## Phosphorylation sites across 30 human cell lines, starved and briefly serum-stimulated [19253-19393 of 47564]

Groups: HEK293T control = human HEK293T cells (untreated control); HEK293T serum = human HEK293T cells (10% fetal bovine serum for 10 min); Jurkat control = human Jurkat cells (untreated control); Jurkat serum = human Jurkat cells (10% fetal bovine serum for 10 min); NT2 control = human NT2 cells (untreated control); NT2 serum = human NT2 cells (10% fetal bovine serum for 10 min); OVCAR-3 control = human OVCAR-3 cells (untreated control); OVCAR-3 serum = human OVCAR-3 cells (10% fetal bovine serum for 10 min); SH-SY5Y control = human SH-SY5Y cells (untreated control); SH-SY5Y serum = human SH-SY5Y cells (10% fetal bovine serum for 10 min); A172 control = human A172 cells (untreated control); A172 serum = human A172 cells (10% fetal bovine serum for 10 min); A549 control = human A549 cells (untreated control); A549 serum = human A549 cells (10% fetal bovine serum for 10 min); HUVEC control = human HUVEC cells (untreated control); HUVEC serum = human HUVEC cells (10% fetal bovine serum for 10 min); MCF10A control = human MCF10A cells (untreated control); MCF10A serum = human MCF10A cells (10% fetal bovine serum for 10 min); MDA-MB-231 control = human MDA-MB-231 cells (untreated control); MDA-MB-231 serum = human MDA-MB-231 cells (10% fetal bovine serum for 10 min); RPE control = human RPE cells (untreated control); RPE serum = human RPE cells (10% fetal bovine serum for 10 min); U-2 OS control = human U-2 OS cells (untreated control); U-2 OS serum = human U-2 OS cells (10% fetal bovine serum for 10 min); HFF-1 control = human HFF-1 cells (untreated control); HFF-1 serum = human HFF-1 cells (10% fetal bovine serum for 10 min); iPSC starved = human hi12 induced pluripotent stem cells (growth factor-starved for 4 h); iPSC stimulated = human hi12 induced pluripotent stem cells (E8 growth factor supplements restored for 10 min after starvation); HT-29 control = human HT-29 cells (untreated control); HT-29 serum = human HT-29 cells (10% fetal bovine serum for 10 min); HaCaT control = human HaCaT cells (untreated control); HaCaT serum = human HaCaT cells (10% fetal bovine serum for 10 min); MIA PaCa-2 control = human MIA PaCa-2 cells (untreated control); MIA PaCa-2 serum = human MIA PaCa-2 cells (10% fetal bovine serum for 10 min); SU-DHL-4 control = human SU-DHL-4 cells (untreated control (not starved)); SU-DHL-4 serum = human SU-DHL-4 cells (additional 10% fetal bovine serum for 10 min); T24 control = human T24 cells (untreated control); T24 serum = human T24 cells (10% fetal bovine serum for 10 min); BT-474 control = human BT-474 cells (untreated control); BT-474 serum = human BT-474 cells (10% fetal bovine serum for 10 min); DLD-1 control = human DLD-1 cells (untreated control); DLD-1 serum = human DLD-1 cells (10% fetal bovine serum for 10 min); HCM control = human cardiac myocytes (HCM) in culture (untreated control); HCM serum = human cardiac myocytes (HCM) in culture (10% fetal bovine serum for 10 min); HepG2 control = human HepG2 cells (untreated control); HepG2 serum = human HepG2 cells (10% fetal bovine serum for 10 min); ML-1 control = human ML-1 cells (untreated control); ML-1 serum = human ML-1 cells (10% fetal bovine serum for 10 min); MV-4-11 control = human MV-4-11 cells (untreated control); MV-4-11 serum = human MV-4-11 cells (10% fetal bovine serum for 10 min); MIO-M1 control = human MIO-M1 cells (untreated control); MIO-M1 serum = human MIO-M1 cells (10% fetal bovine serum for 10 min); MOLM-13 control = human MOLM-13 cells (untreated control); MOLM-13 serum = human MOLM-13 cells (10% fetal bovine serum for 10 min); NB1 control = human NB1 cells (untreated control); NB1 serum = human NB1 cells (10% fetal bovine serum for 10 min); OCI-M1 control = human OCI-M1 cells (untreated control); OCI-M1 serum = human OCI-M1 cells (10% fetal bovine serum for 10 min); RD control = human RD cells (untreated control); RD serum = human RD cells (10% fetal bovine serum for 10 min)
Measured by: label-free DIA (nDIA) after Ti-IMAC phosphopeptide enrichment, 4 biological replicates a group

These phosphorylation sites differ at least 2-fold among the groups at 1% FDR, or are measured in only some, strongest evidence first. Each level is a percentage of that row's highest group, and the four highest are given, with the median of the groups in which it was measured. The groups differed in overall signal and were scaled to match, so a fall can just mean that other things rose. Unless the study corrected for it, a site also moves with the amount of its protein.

Gene	Site	Protein id	Levels
SFR1	Y38	Q86XK3	BT-474 control (100), OCI-M1 serum (88), MDA-MB-231 control (86), iPSC starved (86), median of 20 (41)
EML3	S893	Q32P44	HCM control (100), HT-29 control (51), HFF-1 control (33), HCM serum (23), median of 18 (11)
ALS2	T1344	Q96Q42	HFF-1 serum (100), HCM control (100), HCM serum (86), ML-1 serum (52), median of 22 (10)
ARHGAP9	S500	Q9BRR9	SU-DHL-4 control (100), SU-DHL-4 serum (64), MV-4-11 control (61), MOLM-13 control (60), median of 10 (51)
FAM83D	S493	Q9H4H8	T24 control (100), NT2 control (81), T24 serum (50), NT2 serum (47), median of 44 (14)
TPX2	S125	Q9ULW0	T24 serum (100), OCI-M1 serum (85), BT-474 serum (69), T24 control (65), median of 34 (33)
RELL1	T116	Q8IUW5	A172 serum (100), MCF10A serum (80), MDA-MB-231 serum (53), HFF-1 serum (32), median of 22 (11)
FLNB	T2554	O75369	HUVEC control (100), HUVEC serum (83), MCF10A control (36), MCF10A serum (25), median of 14 (14)
RABEP1	S407	Q15276	HCM serum (100), SU-DHL-4 control (99), SU-DHL-4 serum (93), HFF-1 serum (89), median of 60 (28)
DEPDC1B	S427	Q8WUY9	iPSC stimulated (100), iPSC starved (91), ML-1 control (53), DLD-1 control (18), median of 20 (6)
KCNQ5	S78	Q9NR82	HFF-1 serum (100), MDA-MB-231 control (89), HFF-1 control (82), MDA-MB-231 serum (78), median of 34 (9)
USP20	S413	Q9Y2K6	Jurkat control (100), Jurkat serum (94), HaCaT control (66), HT-29 serum (62), median of 56 (23)
SLAIN2	S179	Q9P270	U-2 OS control (100), NB1 control (97), MIO-M1 control (85), T24 control (83), median of 42 (28)
ARMCX3	S119	Q9UH62	ML-1 control (100), ML-1 serum (42), HFF-1 control (25), MDA-MB-231 control (19), median of 22 (5)
PATL1	S184	Q86TB9	HT-29 serum (100), BT-474 control (94), BT-474 serum (80), A172 serum (75), median of 60 (38)
CRABP1	S12	P29762	NB1 control (100), NB1 serum (90), iPSC starved (13), iPSC stimulated (11), median of 8 (7)
CRACD	S1139	Q6ZU35	NB1 serum (100), SH-SY5Y serum (52), NB1 control (19), SH-SY5Y control (12), median of 14 (4)
PSMD2	S361	Q13200	OCI-M1 serum (100), OCI-M1 control (97), NT2 control (94), iPSC starved (87), median of 50 (54)
ELAC1	S146	Q9H777	SU-DHL-4 control (100), SU-DHL-4 serum (95), HaCaT control (67), HaCaT serum (48), median of 20 (14)
BORCS8	S42	Q96FH0	HUVEC control (100), Jurkat control (78), MDA-MB-231 serum (71), RPE control (70), median of 46 (19)
EHD1	T479	Q9H4M9	HCM serum (100), HCM control (80), HUVEC serum (69), HFF-1 control (60), median of 30 (15)
RPL18	S130	Q07020	MOLM-13 serum (100), MOLM-13 control (96), OCI-M1 control (85), MIA PaCa-2 serum (83), median of 60 (24)
ASPM	T3435	Q8IZT6	BT-474 control (100), NB1 control (86), BT-474 serum (72), OCI-M1 serum (63), median of 44 (18)
GLCCI1	S258	Q86VQ1	HFF-1 control (100), NB1 serum (95), NB1 control (90), SU-DHL-4 control (80), median of 60 (20)
DOT1L	S1001	Q8TEK3	HepG2 serum (100), HepG2 control (92), MOLM-13 control (88), MOLM-13 serum (87), median of 54 (25)
SRP72	S625	O76094	MDA-MB-231 control (100), OVCAR-3 control (92), HEK293T control (90), MCF10A control (88), median of 60 (30)
FAM117A	S428	Q9C073	NT2 control (100), OVCAR-3 control (94), OCI-M1 serum (90), OCI-M1 control (86), median of 58 (19)
AKAP9	S3842	Q99996	RPE serum (100), HCM serum (91), HFF-1 serum (88), HepG2 serum (84), median of 60 (40)
HIVEP2	T926	P31629	RD control (100), HCM control (100), RD serum (88), HFF-1 control (81), median of 24 (28)
CFL1	S156	P23528	HFF-1 control (100), RPE control (88), HUVEC control (80), HFF-1 serum (77), median of 60 (24)
THAP4	S283	Q8WY91	NT2 serum (100), NT2 control (95), MCF10A control (83), MV-4-11 control (81), median of 56 (24)
RIMS2	S513	Q9UQ26	BT-474 control (100), NT2 control (65), BT-474 serum (62), iPSC starved (44), median of 12 (22)
KIF18A	S695	Q8NI77	U-2 OS control (100), U-2 OS serum (66), RD serum (62), BT-474 serum (60), median of 40 (15)
SLC8A1	S285	P32418	HFF-1 serum (100), A172 control (85), A172 serum (77), ML-1 serum (75), median of 20 (31)
NIN	S1550	Q8N4C6	SU-DHL-4 serum (100), SU-DHL-4 control (84), MV-4-11 serum (59), HUVEC serum (56), median of 32 (25)
TCOF1	S1111	Q13428	MCF10A control (100), MCF10A serum (83), iPSC starved (78), iPSC stimulated (77), median of 60 (27)
LARP4B	S398	Q92615	OCI-M1 serum (100), MDA-MB-231 control (90), MIA PaCa-2 serum (86), DLD-1 serum (85), median of 60 (44)
EEF1G	T46	P26641	RPE control (100), RPE serum (90), HCM control (81), A549 serum (74), median of 60 (25)
ARID1B	S570	Q8NFD5	iPSC starved (100), SU-DHL-4 serum (85), iPSC stimulated (84), RD serum (81), median of 34 (37)
ZMYND8	S514	Q9ULU4	NT2 control (100), iPSC starved (93), NT2 serum (93), iPSC stimulated (91), median of 24 (40)
SLAIN2	S48	Q9P270	NB1 control (100), NB1 serum (81), MIO-M1 control (57), OVCAR-3 control (48), median of 60 (22)
CHD1	T1700	O14646	SU-DHL-4 control (100), OCI-M1 control (98), SH-SY5Y serum (91), NT2 control (90), median of 34 (58)
MIIP	S113	Q5JXC2	MIO-M1 serum (100), MIO-M1 control (87), OCI-M1 serum (86), OCI-M1 control (70), median of 60 (21)
PPM1D	S85	O15297	U-2 OS control (100), U-2 OS serum (98), BT-474 control (78), BT-474 serum (70), median of 28 (6)
CFAP410	S136	O43822	A172 serum (100), A172 control (88), MIO-M1 control (81), MIO-M1 serum (75), median of 58 (26)
INPP5F	S935	Q9Y2H2	NB1 control (100), NB1 serum (73), SH-SY5Y control (31), A172 control (28), median of 16 (9)
NCOA5	S116	Q9HCD5	SH-SY5Y serum (100), NT2 serum (91), NB1 serum (88), HEK293T serum (85), median of 56 (27)
HERC1	S1541	Q15751	HaCaT serum (100), T24 control (51), OCI-M1 control (32), T24 serum (29), median of 38 (6)
NME1	S120	P15531	ML-1 serum (100), ML-1 control (97), A549 control (95), SH-SY5Y control (93), median of 60 (56)
PRKAR2A	S395	P13861	NT2 control (100), NT2 serum (96), iPSC starved (22), RD control (21), median of 30 (4)
RNF130	S341	Q86XS8	OVCAR-3 control (100), ML-1 serum (96), iPSC starved (89), ML-1 control (86), median of 48 (17)
GLUD1	T410	P00367	HepG2 serum (100), HepG2 control (89), MCF10A control (24), HaCaT serum (19), median of 24 (6)
TLN1	Y436	Q9Y490	HFF-1 serum (100), HUVEC control (94), RPE serum (84), HUVEC serum (80), median of 28 (21)
CLASP1	S787	Q7Z460	SH-SY5Y control (100), RD control (95), HT-29 control (73), RD serum (60), median of 52 (17)
FNBP4	T479	Q8N3X1	MIA PaCa-2 serum (100), SU-DHL-4 serum (96), SU-DHL-4 control (90), MIA PaCa-2 control (88), median of 58 (17)
NAA30	S152	Q147X3	HaCaT control (100), HaCaT serum (65), OVCAR-3 control (51), RPE control (46), median of 60 (19)
NAP1L4	T51	Q99733	DLD-1 serum (100), HaCaT serum (96), MDA-MB-231 serum (92), HaCaT control (90), median of 60 (35)
RTKN	S220	Q9BST9	HaCaT serum (100), HaCaT control (96), MCF10A control (80), DLD-1 control (65), median of 20 (28)
NUP98	S1060	P52948	HepG2 control (100), HepG2 serum (97), OCI-M1 control (62), OCI-M1 serum (55), median of 60 (25)
EDC4	S967	Q6P2E9	SH-SY5Y control (100), SH-SY5Y serum (75), Jurkat serum (54), NT2 control (52), median of 40 (22)
AHNAK2	S1810	Q8IVF2	HCM control (100), HCM serum (31), HaCaT control (22), RPE control (15), median of 26 (5)
PTPN23	S1123	Q9H3S7	A172 control (100), A172 serum (78), OVCAR-3 control (78), RPE control (74), median of 60 (33)
TNS4	S350	Q8IZW8	MCF10A control (100), MCF10A serum (78), DLD-1 control (22), HT-29 control (20), median of 10 (17)
MICALL1	S621	Q8N3F8	MCF10A control (100), MCF10A serum (60), HUVEC serum (38), U-2 OS control (36), median of 60 (15)
TRAK1	S803	Q9UPV9	NB1 control (100), NB1 serum (100), OCI-M1 control (39), HCM control (33), median of 12 (31)
REPS1	S261	Q96D71	HFF-1 control (100), HFF-1 serum (60), MCF10A serum (39), A172 control (32), median of 18 (5)
SHROOM3	S835	Q8TF72	DLD-1 serum (100), MCF10A serum (60), ML-1 serum (36), OVCAR-3 serum (22), median of 20 (2)
CLSPN	S945	Q9HAW4	NT2 serum (100), U-2 OS serum (67), iPSC stimulated (47), SH-SY5Y serum (47), median of 32 (10)
RBM15B	S609	Q8NDT2	SU-DHL-4 control (100), HaCaT control (95), T24 serum (87), SU-DHL-4 serum (85), median of 22 (21)
CCDC88C	S1847	Q9P219	BT-474 serum (100), iPSC stimulated (75), BT-474 control (74), NB1 control (71), median of 26 (21)
PTEN	S294	P60484	DLD-1 control (100), MV-4-11 serum (81), MOLM-13 serum (63), MV-4-11 control (51), median of 28 (11)
ZYX	T250	Q15942	HUVEC serum (100), HFF-1 control (91), MIO-M1 control (83), HCM serum (82), median of 18 (42)
N4BP2	S832	Q86UW6	HCM control (100), HepG2 control (65), HCM serum (60), HepG2 serum (54), median of 26 (14)
MFF	T106	Q9GZY8	iPSC starved (100), iPSC stimulated (96), MIA PaCa-2 control (95), OVCAR-3 control (54), median of 30 (19)
GTF3C1	S739	Q12789	A549 control (100), A549 serum (93), SH-SY5Y serum (81), HaCaT control (73), median of 60 (27)
ZMYM2	S833	Q9UBW7	iPSC starved (100), NT2 control (90), SH-SY5Y serum (83), NB1 control (78), median of 16 (54)
C6orf132	S736	Q5T0Z8	HaCaT control (100), HaCaT serum (74), OVCAR-3 control (66), OVCAR-3 serum (65), median of 10 (1)
ITGB4	S1537	P16144	MCF10A control (100), MCF10A serum (97), HaCaT control (66), HaCaT serum (64), median of 16 (14)
FANCE	S180	Q9HB96	Jurkat control (100), Jurkat serum (93), NT2 serum (48), MOLM-13 control (43), median of 36 (17)
GSE1	S84	Q14687	BT-474 serum (100), DLD-1 serum (85), BT-474 control (84), HepG2 serum (82), median of 34 (34)
PITPNM2	S872	Q9BZ72	HCM control (100), MCF10A control (82), HCM serum (74), ML-1 serum (71), median of 22 (24)
IGDCC4	S1044	Q8TDY8	RD control (100), RD serum (100), HFF-1 control (50), MIO-M1 serum (44), median of 12 (34)
PURB	S6	Q96QR8	U-2 OS serum (100), OVCAR-3 control (66), OVCAR-3 serum (56), ML-1 control (51), median of 58 (9)
MAP4K4	S811	O95819	MCF10A control (100), MCF10A serum (74), HepG2 serum (71), HCM control (61), median of 30 (35)
EEF1B2	S8	P24534	MV-4-11 serum (100), MV-4-11 control (63), MOLM-13 serum (59), MOLM-13 control (56), median of 60 (22)
HUWE1	S2362	Q7Z6Z7	HaCaT serum (100), HaCaT control (84), Jurkat control (74), MOLM-13 serum (67), median of 60 (27)
AMOT	S200	Q4VCS5	HEK293T control (100), HEK293T serum (83), HaCaT serum (22), OVCAR-3 serum (19), median of 18 (5)
FLNC	S2236	Q14315	HCM serum (100), MIO-M1 serum (95), RD control (94), HCM control (92), median of 28 (18)
SRRM2	T1453	Q9UQ35	SU-DHL-4 control (100), HCM serum (92), A172 control (91), Jurkat control (87), median of 52 (49)
CASP2	S340	P42575	Jurkat control (100), SU-DHL-4 serum (77), SU-DHL-4 control (66), T24 serum (30), median of 20 (16)
DICER1	S1470	Q9UPY3	A549 serum (100), A172 serum (81), DLD-1 serum (69), HaCaT serum (66), median of 52 (23)
BCL9L	T129	Q86UU0	HaCaT serum (100), HaCaT control (98), HT-29 control (30), HT-29 serum (22), median of 16 (16)
SLX4	S228	Q8IY92	SU-DHL-4 serum (100), SU-DHL-4 control (77), OCI-M1 serum (71), MV-4-11 serum (64), median of 18 (16)
AP2A1	S655	O95782	HFF-1 control (100), HFF-1 serum (81), A172 control (54), HUVEC control (49), median of 60 (11)
MAP1B	S2098	P46821	iPSC stimulated (100), HUVEC serum (92), A172 control (73), RPE serum (68), median of 30 (35)
SPATS2L	S518	Q9NUQ6	HepG2 control (100), HepG2 serum (97), RD serum (91), RD control (90), median of 34 (23)
NUP153	S529	P49790	OCI-M1 serum (100), OCI-M1 control (91), Jurkat serum (91), Jurkat control (82), median of 36 (39)
PCM1	T82	Q15154	OVCAR-3 control (100), T24 control (82), OVCAR-3 serum (79), T24 serum (68), median of 46 (19)
MYO18A	S2041	Q92614	A172 serum (100), A172 control (83), MIA PaCa-2 control (55), Jurkat serum (55), median of 36 (15)
CEP170	S1362	Q5SW79	HCM serum (100), MOLM-13 control (99), SH-SY5Y serum (90), T24 serum (89), median of 44 (32)
JMJD1C	S1748	Q15652	MOLM-13 control (100), MOLM-13 serum (75), NT2 control (61), iPSC starved (54), median of 22 (15)
WDR1	S11	O75083	HCM control (100), HCM serum (100), Jurkat serum (21), Jurkat control (15), median of 18 (4)
SPN	T341	P16150	MOLM-13 control (100), MOLM-13 serum (89), OCI-M1 control (51), OCI-M1 serum (49), median of 16 (16)
PPFIA1	S763	Q13136	HaCaT control (100), NT2 control (93), HEK293T control (83), NT2 serum (83), median of 60 (44)
RSBN1	S104	Q5VWQ0	SU-DHL-4 serum (100), SU-DHL-4 control (89), MIA PaCa-2 control (71), MIA PaCa-2 serum (64), median of 32 (23)
NUP214	Y502	P35658	BT-474 serum (100), RD serum (61), HaCaT control (60), HaCaT serum (50), median of 18 (13)
FAM114A1	T282	Q8IWE2	HCM control (100), HCM serum (48), MIO-M1 serum (13), HFF-1 control (9), median of 12 (2)
LARP1	T782	Q6PKG0	ML-1 control (100), ML-1 serum (93), HCM serum (76), MIO-M1 control (74), median of 52 (27)
CCDC88A	S1387	Q3V6T2	HCM serum (100), HCM control (96), A172 serum (81), SU-DHL-4 control (76), median of 54 (38)
SPICE1	S764	Q8N0Z3	OVCAR-3 serum (100), OVCAR-3 control (69), Jurkat control (65), MCF10A serum (59), median of 60 (25)
AKAP13	T1887	Q12802	A549 control (100), ML-1 control (81), HaCaT control (75), HaCaT serum (66), median of 36 (24)
ACTG1	S14	P63261	HFF-1 control (100), HFF-1 serum (55), A172 control (54), RPE control (44), median of 36 (18)
ELF1	S414	P32519	MV-4-11 control (100), MV-4-11 serum (86), HaCaT serum (22), MOLM-13 control (11), median of 10 (11)
ARHGEF6	S225	Q15052	SU-DHL-4 control (100), SU-DHL-4 serum (89), Jurkat control (28), MV-4-11 control (9), median of 12 (2)
ATP13A2	S151	Q9NQ11	ML-1 serum (100), ML-1 control (93), HCM serum (82), HCM control (70), median of 36 (12)
AFF1	S206	P51825	MV-4-11 serum (100), MV-4-11 control (95), HT-29 control (92), HT-29 serum (82), median of 60 (39)
NOP56	S314	O00567	SU-DHL-4 control (100), OCI-M1 control (98), OCI-M1 serum (97), SU-DHL-4 serum (87), median of 30 (9)
PAG1	S354	Q9NWQ8	SU-DHL-4 control (100), SU-DHL-4 serum (75), Jurkat control (34), Jurkat serum (29), median of 10 (2)
AKAP12	T21	Q02952	HFF-1 control (100), A172 serum (72), A172 control (71), HFF-1 serum (59), median of 24 (35)
OSBPL11	S174	Q9BXB4	MIA PaCa-2 serum (100), MIO-M1 serum (99), HaCaT serum (94), MIA PaCa-2 control (81), median of 44 (38)
CDC27	S339	P30260	HT-29 serum (100), HT-29 control (76), OCI-M1 serum (5), OCI-M1 control (2), median of 8 (2)
FLG	S1250	P20930	OVCAR-3 serum (100), OVCAR-3 control (90), HaCaT serum (4), HaCaT control (4), median of 6 (4)
ERC1	S21	Q8IUD2	HFF-1 control (100), HCM control (76), T24 control (70), U-2 OS control (70), median of 60 (30)
DHCR24	S101	Q15392	HepG2 serum (100), HepG2 control (88), MOLM-13 serum (31), MOLM-13 control (28), median of 18 (11)
KDM3B	S634	Q7LBC6	SH-SY5Y serum (100), A172 serum (28), A549 serum (28), U-2 OS serum (23), median of 22 (7)
DSC2	S764	Q02487	HaCaT control (100), HaCaT serum (73), OVCAR-3 control (27), BT-474 control (18), median of 10 (9)
HIPK3	Y359	Q9H422	HT-29 serum (100), HaCaT control (95), OVCAR-3 control (94), HT-29 control (93), median of 60 (37)
BCLAF3	S402	A2AJT9	HT-29 control (100), HT-29 serum (99), NB1 serum (83), BT-474 control (81), median of 60 (28)
KRI1	S150	Q8N9T8	OCI-M1 control (100), OCI-M1 serum (93), MIA PaCa-2 control (56), MIA PaCa-2 serum (50), median of 34 (16)
PPP1R3B	S261	Q86XI6	iPSC stimulated (100), iPSC starved (80), BT-474 control (69), BT-474 serum (69), median of 28 (13)
SETDB1	S528	Q15047	iPSC starved (100), iPSC stimulated (70), OCI-M1 serum (61), OCI-M1 control (41), median of 20 (8)
FOXK1	S428	P85037	HCM serum (100), Jurkat serum (93), SU-DHL-4 serum (83), SU-DHL-4 control (77), median of 60 (21)
ARHGAP21	S954	Q5T5U3	HFF-1 control (100), HFF-1 serum (85), MCF10A serum (67), HCM serum (54), median of 44 (15)
CARMIL1	S1288	Q5VZK9	MCF10A serum (100), HCM serum (85), HCM control (78), BT-474 serum (62), median of 42 (5)
INTS9	S564	Q9NV88	iPSC starved (100), MOLM-13 control (97), MOLM-13 serum (97), RD control (72), median of 34 (26)
HERC2	S368	O95714	RD control (100), RD serum (96), MIA PaCa-2 serum (78), MIA PaCa-2 control (78), median of 52 (17)
PPP1R3G	S166	B7ZBB8	MIO-M1 serum (100), MOLM-13 serum (34), MOLM-13 control (30), HCM serum (24), median of 18 (4)
RAI1	T1476	Q7Z5J4	BT-474 serum (100), BT-474 control (94), HaCaT serum (55), SH-SY5Y control (41), median of 34 (20)
CBLB	S484	Q13191	MIO-M1 serum (100), OVCAR-3 serum (53), A172 serum (52), ML-1 serum (50), median of 26 (16)
CAPN1	S470	P07384	DLD-1 control (100), HT-29 serum (94), BT-474 control (92), BT-474 serum (89), median of 48 (13)
TPM1	S215	P09493	HFF-1 control (100), HFF-1 serum (57), RPE control (10), RPE serum (7), median of 10 (2)